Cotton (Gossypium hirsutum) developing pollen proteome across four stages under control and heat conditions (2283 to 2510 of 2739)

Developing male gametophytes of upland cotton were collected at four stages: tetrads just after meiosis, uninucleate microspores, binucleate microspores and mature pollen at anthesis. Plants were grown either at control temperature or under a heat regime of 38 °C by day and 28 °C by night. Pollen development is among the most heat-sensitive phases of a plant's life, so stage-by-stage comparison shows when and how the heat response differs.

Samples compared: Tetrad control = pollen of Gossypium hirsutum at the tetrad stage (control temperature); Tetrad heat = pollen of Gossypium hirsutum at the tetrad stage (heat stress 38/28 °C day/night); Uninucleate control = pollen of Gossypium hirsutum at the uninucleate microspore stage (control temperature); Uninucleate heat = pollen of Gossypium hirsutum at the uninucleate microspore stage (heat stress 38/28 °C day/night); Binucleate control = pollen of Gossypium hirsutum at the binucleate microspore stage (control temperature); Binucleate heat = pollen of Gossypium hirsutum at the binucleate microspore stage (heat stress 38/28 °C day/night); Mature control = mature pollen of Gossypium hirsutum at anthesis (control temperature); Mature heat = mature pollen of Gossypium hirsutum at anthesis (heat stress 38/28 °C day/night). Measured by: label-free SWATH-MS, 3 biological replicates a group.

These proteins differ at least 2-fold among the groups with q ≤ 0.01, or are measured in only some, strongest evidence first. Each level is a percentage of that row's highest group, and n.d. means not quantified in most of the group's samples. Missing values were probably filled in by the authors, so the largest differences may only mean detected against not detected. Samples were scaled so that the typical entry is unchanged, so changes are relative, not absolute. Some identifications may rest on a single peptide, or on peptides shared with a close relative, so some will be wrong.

Gene or accession,Protein name,Tetrad control,Tetrad heat,Uninucleate control,Uninucleate heat,Binucleate control,Binucleate heat,Mature control,Mature heat
A0A1U8LQ20,,90,95,100,79,46,56,22,24
LOC107938919,Glycosyltransferase,24,65,32,51,60,62,100,84
LOC107926317,Lysine--tRNA ligase,21,32,15,22,20,21,95,100
LOC107922005,Uncharacterized protein LOC107922005 isoform X3,100,57,70,73,69,40,20,18
LOC107933485,Luc7-like protein 3 isoform X1,100,97,38,46,20,31,32,49
LOC107899259,Protein MODIFIER OF SNC1 11-like isoform X1,100,52,38,21,19,15,29,32
LOC107958648,Structural maintenance of chromosomes protein,23,80,32,28,32,23,100,72
LOC107912149,"(+)-cis,trans-nepetalactol synthase NEPS2",100,63,84,70,36,36,24,21
LOC107924195,Protease Do-like 9,62,100,44,57,48,29,29,18
A0A1U8MVW5,,41,96,30,54,100,62,46,44
LOC107955391,Chloroplast envelope quinone oxidoreductase homolog,98,100,36,62,24,47,31,29
LOC107955827,Exportin-2,16,57,30,49,59,59,23,100
LOC107908728,60S ribosomal protein L24,46,62,38,36,39,36,96,100
LOC107898886,Alpha-galactosidase,28,26,19,18,22,34,93,100
LOC107915704,Short-chain dehydrogenase/reductase,43,50,93,100,32,32,44,43
LOC107898830,ABC transporter I family member 20,36,23,52,36,30,32,100,85
LOC107904866,SH3 domain-containing protein 1,30,25,19,25,22,25,36,100
LOC107943176,Protein argonaute 4-like,30,56,67,100,24,32,21,21
A0A1U8HUF8,,100,93,100,87,56,65,25,25
LOC107926568,Glyceraldehyde-3-phosphate dehydrogenase,83,61,41,49,37,34,100,93
LOC107954560,Uncharacterized protein,100,75,43,50,33,56,73,90
LOC107941084,Small ribosomal subunit protein uS17c,100,76,32,41,22,19,39,54
A0A1U8JUA1,,80,100,23,44,41,40,34,28
LOC107903422,DNA topoisomerase I,47,100,18,52,17,26,50,40
LOC107894283,40S ribosomal protein S16-like,93,100,50,68,52,45,41,28
LOC107929468,Mitochondrial import inner membrane translocase subunit,100,60,47,39,36,32,27,32
LOC107958294,Large ribosomal subunit protein uL4m,100,66,27,22,28,20,27,22
LOC107911832,"Probable mitochondrial-processing peptidase subunit beta, mitochondrial isoform X1",100,44,51,31,42,35,39,30
LOC107951361,"Membrane-associated 30 kDa protein, chloroplastic",100,54,89,58,46,44,26,29
LOC107891918,Universal stress protein PHOS34,44,33,49,40,59,56,95,100
LOC107912370,60S ribosomal protein L22-2,100,60,33,30,29,30,62,65
LOC107950240,Ras-related protein Rab11C isoform X1,15,23,22,35,18,34,100,88
LOC107924713,"Chaperonin CPN60-2, mitochondrial isoform X2",100,67,39,42,37,41,44,47
LOC107939191,"Carbamoyl-phosphate synthase large chain, chloroplastic",17,31,17,30,46,50,100,99
LOC107911639,DUF4057 domain-containing protein,100,53,46,37,51,47,25,27
LOC107951043,"alpha-1,2-Mannosidase",29,87,67,100,97,78,35,30
A0A1U8PSY3,,68,63,36,48,57,80,93,100
LOC107910298,Localized to the inner membrane of the chloroplast-like,79,100,44,57,38,37,24,31
LOC107953320,Guanine nucleotide-binding protein subunit beta-like protein,100,57,41,36,39,32,39,50
LOC107901047,Ubiquinone biosynthesis protein,36,53,25,34,39,44,75,100
LOC107951869,Serine-threonine kinase receptor-associated protein,51,33,63,60,37,54,79,100
LOC107962732,SNW/SKI-interacting protein A,100,77,42,38,37,23,26,22
LOC107922162,Aspartic proteinase-like,47,25,97,73,100,73,34,56
LOC107891745,KH domain-containing protein At4g18375 isoform X2,94,100,66,73,54,39,26,45
LOC107923860,Chorismate synthase,100,96,37,44,23,34,24,32
LOC107932143,Heterogeneous nuclear ribonucleoprotein 1,100,80,100,49,30,22,24,32
LOC107914790,phenylalanine--tRNA ligase,26,40,25,30,17,27,57,100
LOC107891594,Uncharacterized protein,100,66,25,35,20,22,34,53
LOC107932416,40S ribosomal protein S14-2,100,67,42,40,43,41,57,50
LOC107924091,Glutathione reductase,64,50,61,66,100,62,38,40
LOC107908941,"Dicarboxylate transporter 2.1, chloroplastic",26,81,21,48,40,53,100,74
LOC107945884,Uncharacterized protein,94,73,23,31,31,49,100,100
LOC107910166,COP9 signalosome complex subunit 4,76,100,60,56,38,37,73,85
LOC107958201,DNA/RNA-binding protein Alba-like domain-containing protein,32,18,19,18,25,26,100,80
LOC107923817,Actin-interacting protein 1-2,61,68,98,100,84,98,64,28
Q6S9W9,aminobutyraldehyde dehydrogenase,37,41,36,48,100,88,54,45
A0A1U8MG57,,66,41,36,24,52,35,100,91
LOC107927290,Translationally-controlled tumor protein homolog,34,44,71,56,100,77,62,86
LOC107927994,Ras-related protein Rab7,35,58,43,45,95,100,74,60
LOC107901281,NADH-cytochrome b5 reductase,100,55,75,60,43,33,40,36
LOC107910233,Uncharacterized protein LOC107910233 isoform X1,32,46,30,29,33,40,100,96
LOC107909460,26S proteasome regulatory subunit RPN10,62,32,92,68,75,66,86,100
LOC107890651,transaldolase,52,29,100,84,46,35,23,40
LOC107920294,26S proteasome non-ATPase regulatory subunit 11 homolog,65,88,57,100,42,56,20,16
LOC107921975,non-reducing end alpha-L-arabinofuranosidase,22,31,26,26,100,80,97,72
LOC107943485,Uncharacterized protein At5g39570,100,57,77,24,79,61,25,26
LOC107937302,5-methyltetrahydropteroyltriglutamate--homocysteine S-methyltransferase,42,100,67,78,44,29,79,74
LOC107938962,BAG family molecular chaperone regulator 4 isoform X1,100,51,48,26,34,36,41,46
LOC107936145,Pre-mRNA-processing factor 19,85,100,72,78,49,46,34,36
LOC107887195,Glutathione reductase,38,39,59,52,100,70,25,39
LOC107890655,Hsp70-Hsp90 organizing protein 3,100,87,76,79,43,43,54,78
A0A1U8JFF5,,17,55,18,21,58,42,100,77
LOC107942262,Protein RCC2 isoform X1,61,43,30,35,17,16,74,100
LOC107926896,small monomeric GTPase,32,57,42,69,53,86,100,72
EF1A6,Elongation factor 1-alpha,99,100,54,77,53,38,27,28
LOC107957367,ATPase GET3B isoform X1,100,90,29,41,18,24,25,21
LOC107950735,Protein transport protein SEC31 homolog B,36,50,77,55,77,84,100,99
LOC107953544,Mannose-1-phosphate guanyltransferase alpha,30,38,74,87,100,98,59,43
LOC107958454,Factor of DNA methylation 1,91,100,51,35,24,42,38,32
LOC107951697,ATP-dependent 6-phosphofructokinase,23,33,100,80,64,54,96,30
LOC107925364,Partner of Y14 and mago,100,51,68,40,35,18,35,27
A0A1U8LDN3,,100,96,51,56,58,44,32,24
LOC107924447,AT-hook motif nuclear-localized protein,100,78,44,47,18,41,47,55
LOC107962719,"Probable 3-hydroxyisobutyrate dehydrogenase-like 1, mitochondrial",75,40,100,74,50,36,43,31
LOC107918076,Cysteine proteinase RD21A,100,24,28,19,69,33,55,46
LOC107920710,aspartate-semialdehyde dehydrogenase,100,64,35,30,36,31,47,51
LOC107909695,Glutamate--glyoxylate aminotransferase 2,52,34,45,36,44,57,78,100
LOC107948994,"Protein THYLAKOID FORMATION1, chloroplastic",98,100,28,43,45,69,98,70
LOC107962579,Purple acid phosphatase,40,32,33,36,88,65,100,65
A0A1U8LQM3,,88,100,50,46,40,43,28,27
LOC107935042,"CBS domain-containing protein CBSX2, chloroplastic",100,81,37,16,36,33,27,22
LOC107930653,"ATP synthase subunit d, mitochondrial",100,41,57,35,52,52,78,79
LOC107960257,Uncharacterized protein ycf23,100,95,34,36,96,57,18,72
LOC107889178,N-carbamoylputrescine amidase,100,73,82,66,66,46,40,41
LOC107929297,Glyoxylate/hydroxypyruvate reductase HPR3,92,83,92,100,47,42,33,47
LOC107939963,Mitochondrial import inner membrane translocase subunit TIM44-2,70,100,33,59,44,63,67,77
A0A1U8NH64,,19,45,34,49,75,58,85,100
A0A1U8LWE1,,59,60,45,78,100,86,32,40
LOC107922811,Peptidyl-prolyl cis-trans isomerase,100,60,28,34,17,30,22,39
LOC107925211,Monothiol glutaredoxin-S17,91,100,95,81,21,51,20,37
LOC107925245,Ras-related protein RABA1f,23,25,18,37,25,41,100,81
LOC107947330,Pyruvate kinase,50,73,100,97,43,43,43,42
LOC107946037,protein disulfide-isomerase,76,100,61,99,52,69,44,45
LOC107904426,Xylose isomerase,57,68,100,91,55,56,48,25
LOC107947100,"6-phosphogluconate dehydrogenase, decarboxylating",51,48,77,100,71,95,55,21
LOC107930662,Glutathione S-transferase DHAR2,43,43,52,42,57,74,85,100
LOC107936466,"Heat shock protein 90-5, chloroplastic isoform X1",56,100,86,92,49,70,44,29
LOC107905686,Inositol-1-monophosphatase,60,64,60,80,100,81,34,40
LOC107906455,Pre-mRNA-processing-splicing factor 8A,26,100,20,36,22,31,38,22
LOC107948738,28 kDa heat- and acid-stable phosphoprotein,100,72,83,59,37,36,46,40
LOC107927521,Peptidyl-prolyl cis-trans isomerase,100,59,86,72,35,22,73,33
LOC107953542,aminobutyraldehyde dehydrogenase,26,26,34,45,100,70,41,33
LOC107891966,Uncharacterized GPI-anchored protein At3g06035,31,34,83,59,98,100,40,30
LOC107915706,ADP/ATP translocase,29,68,30,65,43,65,100,74
LOC107926270,DUF7906 domain-containing protein,26,97,33,55,74,66,86,100
LOC107951225,"ATP synthase subunit gamma, mitochondrial",49,51,33,38,37,41,100,78
LOC107932069,dolichyl-diphosphooligosaccharide--protein glycotransferase,18,52,41,100,39,48,98,93
A0A1U8MJ84,,66,100,23,46,45,53,78,64
LOC107928208,Ubiquitin-conjugating enzyme E2 variant 1D,80,33,100,62,50,36,36,29
LOC107892125,Nuclear pore complex protein GP210,34,100,33,51,53,57,34,17
A0A1U8PKB0,,70,100,88,82,77,56,25,38
LOC107922298,Syntaxin-51,43,38,56,50,42,54,96,100
A0A1U8LS48,,36,30,59,42,100,86,20,39
LOC107959878,"2-oxoglutarate dehydrogenase, mitochondrial",67,65,100,60,78,51,19,41
LOC107950321,Eukaryotic translation initiation factor 3 subunit G,100,79,42,53,21,27,78,29
LOC107935075,"Protein TIC110, chloroplastic",26,100,26,37,27,25,25,30
LOC107889577,Secoisolariciresinol dehydrogenase,100,81,50,56,28,25,18,26
LOC107938025,Calnexin homolog,32,100,44,45,19,29,17,21
A0A1U8IAI8,,100,82,34,31,26,34,36,31
LOC107929117,DUF7081 domain-containing protein,85,83,100,75,44,38,22,49
LOC107926297,Non-haem dioxygenase N-terminal domain-containing protein,59,42,62,56,100,96,54,45
LOC107916590,LOW QUALITY PROTEIN: 60S ribosomal protein L27a-3,43,52,44,29,47,34,100,82
LOC107900898,Probable beta-D-xylosidase 7,28,25,74,39,59,100,91,19
LOC107958811,Brefeldin A-inhibited guanine nucleotide-exchange protein 5,53,26,79,26,48,30,100,88
LOC107954628,"Succinate--CoA ligase [ADP-forming] subunit beta, mitochondrial",60,55,44,54,47,62,93,100
LOC107888622,Transcription factor PRE5,19,19,33,28,100,80,22,24
LOC107920589,Ubiquitin receptor RAD23,100,61,67,64,25,36,41,26
LOC107886784,RNA polymerase II subunit B1 CTD phosphatase RPAP2 homolog,19,40,26,29,71,50,100,74
LOC107922018,serine--tRNA ligase,54,50,60,63,100,60,38,51
LOC107938502,DNA damage-binding protein 1a,24,77,41,64,100,90,56,38
LOC107932167,inorganic diphosphatase,100,74,39,34,34,30,45,57
LOC107941017,ESCRT-related protein CHMP1B,90,58,30,35,22,51,82,100
LOC107908864,Thioredoxin domain-containing protein 9 homolog,100,77,55,41,39,45,48,60
LOC107938267,"NADH dehydrogenase [ubiquinone] flavoprotein 1, mitochondrial",53,36,51,43,53,54,87,100
A0A1U8PN64,,31,25,25,40,100,60,69,78
LOC107899569,"Probable ATP synthase 24 kDa subunit, mitochondrial",100,60,64,45,37,45,48,54
LOC107914214,Prohibitin,100,44,59,36,37,45,54,62
LOC107923676,Thioredoxin reductase,82,45,70,46,100,50,22,28
LOC107910611,CREG-like beta-barrel domain-containing protein,100,69,40,75,36,48,24,33
LOC107959510,Dual specificity protein phosphatase 4,67,100,62,95,35,48,69,55
LOC107962757,Uncharacterized protein LOC107901134,31,30,44,65,43,48,91,100
A0A1U8IHT9,,31,50,26,53,59,42,100,72
A0A1U8KEC7,,18,19,71,29,86,100,95,47
LOC107924383,UBA domain-containing protein,100,52,64,34,26,29,55,62
LOC107954251,Arogenate dehydratase,48,44,31,60,75,74,88,100
A0A1U8IMB3,,100,94,65,50,20,41,46,34
LOC107932741,Sulfotransferase,100,77,93,86,46,24,83,32
LOC107897244,Heat shock 70 kDa protein 14,34,73,100,81,44,40,69,86
LOC107906123,60S ribosomal protein L28-1,66,100,29,40,32,42,52,45
LOC107925701,cysteine-S-conjugate beta-lyase,68,82,64,65,100,87,43,37
LOC107927492,2-alkenal reductase (NADP(+)-dependent),60,46,86,78,91,100,49,54
LOC107891454,Cysteine proteinase inhibitor,39,33,67,65,79,100,83,92
LOC107958236,sulfate adenylyltransferase,58,31,63,43,76,81,100,90
LOC107893556,Mitochondrial outer membrane protein porin 4,100,70,58,54,36,40,40,38
LOC107886464,Mitochondrial import receptor subunit TOM20,47,50,51,36,31,23,100,94
LOC107926275,26S proteasome regulatory subunit RPN13,73,65,100,57,63,40,25,38
LOC107894720,Cysteine synthase,73,51,97,44,100,69,30,27
LOC107946561,beta-aspartyl-peptidase,81,42,100,66,64,51,30,42
LOC107931188,ER membrane protein complex subunit 8/9 homolog,100,75,66,60,60,67,26,55
LOC107957314,NLR family CARD domain-containing protein 3 isoform X1,69,100,34,47,37,46,42,49
A0A1U8NZL7,,24,81,35,46,100,80,29,36
LOC107949751,phosphopyruvate hydratase,55,58,62,82,100,99,36,38
LOC107939403,Ubiquitin domain-containing protein DSK2b,100,46,56,46,35,32,24,37
LOC107917778,60S ribosomal protein L36,88,100,34,40,31,32,55,50
LOC107929172,Transmembrane emp24 domain-containing protein p24beta3,35,44,68,88,38,52,100,96
LOC107922865,Alpha-soluble NSF attachment protein 2,25,29,76,20,31,27,86,100
LOC107948762,non-specific serine/threonine protein kinase,35,38,35,26,24,57,86,100
LOC107924125,DnaJ protein ERDJ3B,47,100,49,78,34,54,63,71
A0A1U8HR16,,72,39,59,36,36,24,92,100
LOC107928019,NADH dehydrogenase [ubiquinone] 1 beta subcomplex subunit 9,100,46,49,34,44,46,62,71
LOC107947067,non-specific serine/threonine protein kinase,35,54,61,74,90,60,90,100
LOC107949044,mRNA-decapping enzyme-like protein isoform X2,100,65,71,54,31,38,21,80
GSK1,SKP1-like protein,75,82,85,65,100,100,40,36
LOC107897752,Glutathione reductase,48,26,48,38,67,47,100,95
LOC107942991,Late embryogenesis abundant protein,48,56,37,55,61,83,100,92
LOC107892044,"ATP-dependent Clp protease ATP-binding subunit CLPT1, chloroplastic-like",100,63,76,54,34,41,42,39
LOC107900759,DUF642 domain-containing protein,98,68,100,67,54,62,33,26
LOC107900587,Aminomethyltransferase,37,47,29,32,25,29,100,97
LOC107945171,ATP-dependent Clp protease proteolytic subunit,92,73,100,82,56,50,25,26
LOC107888871,Stem-specific protein TSJT1,59,41,100,65,64,50,20,41
LOC107920452,Probable 6-phosphogluconolactonase,39,33,71,84,100,91,50,29
LOC107963722,NADH-ubiquinone oxidoreductase 20.9 kDa subunit,51,34,45,27,58,58,100,86
LOC107958005,"ATP-dependent zinc metalloprotease FTSH 10, mitochondrial isoform X1",56,100,34,64,37,44,41,36
LOC107889086,Protein argonaute 5,40,100,42,66,53,74,22,29
LOC107910071,Mitochondrial pyruvate carrier,100,75,47,49,37,51,54,40
LOC107910752,"phosphoglycerate mutase (2,3-diphosphoglycerate-independent)",41,33,91,57,30,35,88,100
LOC107903351,"Glutamyl-tRNA(Gln) amidotransferase subunit A, chloroplastic/mitochondrial",100,72,55,75,86,28,57,43
LOC107950320,Autophagy-related protein 23,100,50,61,42,39,42,52,29
LOC107945048,Peptidyl-prolyl cis-trans isomerase,100,63,90,68,41,40,43,46
LOC107955590,"Formate dehydrogenase, mitochondrial",48,43,81,70,82,100,79,84
LOC107953489,Protein SPIRAL1-like 3,100,79,48,40,39,46,61,76
LOC107898300,"Elongation factor Ts, mitochondrial",100,96,34,58,53,70,45,62
A0A1U8P2E6,,96,100,48,50,59,52,48,31
LOC107922651,DNA-directed RNA polymerases I and III subunit RPAC1,100,97,65,61,45,30,38,27
LOC107943991,LOW QUALITY PROTEIN: probable aldo-keto reductase 1,40,28,42,25,44,44,92,100
LOC107889132,MAR-binding filament-like protein 1-1 isoform X1,100,100,42,58,29,33,60,47
LOC107962236,Glyceraldehyde-3-phosphate dehydrogenase,100,71,72,54,90,70,47,46
LOC107892381,"Probable mitochondrial-processing peptidase subunit beta, mitochondrial isoform X1",66,52,48,43,42,42,81,100
LOC107891701,Heat shock 70 kDa protein 15,37,86,100,78,46,49,43,59
LOC107932304,Coiled-coil domain-containing protein 124,100,68,61,58,54,49,30,50
nad9,NADH dehydrogenase [ubiquinone] iron-sulfur protein 3,37,76,44,57,68,77,100,77
LOC107888328,Importin subunit alpha,62,90,100,80,79,97,33,48
LOC107938718,Calreticulin,85,100,93,89,42,39,25,31
LOC107888918,shikimate dehydrogenase (NADP(+)),53,77,100,82,77,68,41,26
LOC107951588,Craniofacial development protein 1,100,74,35,25,31,26,60,27
A0A1U8HHB1,,40,22,26,23,32,30,100,65
LOC107908676,5'-methylthioadenosine/S-adenosylhomocysteine nucleosidase,32,27,66,56,100,50,25,37
LOC107886009,Mitochondrial import inner membrane translocase subunit,100,59,56,44,32,55,53,37
LOC107958825,Eukaryotic translation initiation factor 3 subunit K,87,94,100,74,82,82,38,36
LOC107962449,DUF4057 domain-containing protein,100,80,29,43,37,48,66,70
A0A1U8JTI4,,80,49,100,77,66,46,40,26
A0A1U8NXH2,,30,57,30,36,43,41,70,100
LOC107943908,60S ribosomal protein L13a-4,30,100,25,64,56,65,79,68
LOC107924349,Peptidyl-prolyl cis-trans isomerase,39,71,29,55,56,64,100,89
LOC107918099,anthranilate synthase,100,85,34,53,80,74,46,32
LOC107946288,Probable peroxygenase 4,82,100,30,57,77,65,45,37
LOC107927986,EF-hand domain-containing protein,47,34,94,100,51,26,46,34
LOC107955357,SUN domain-containing protein 1,56,100,55,74,33,41,33,27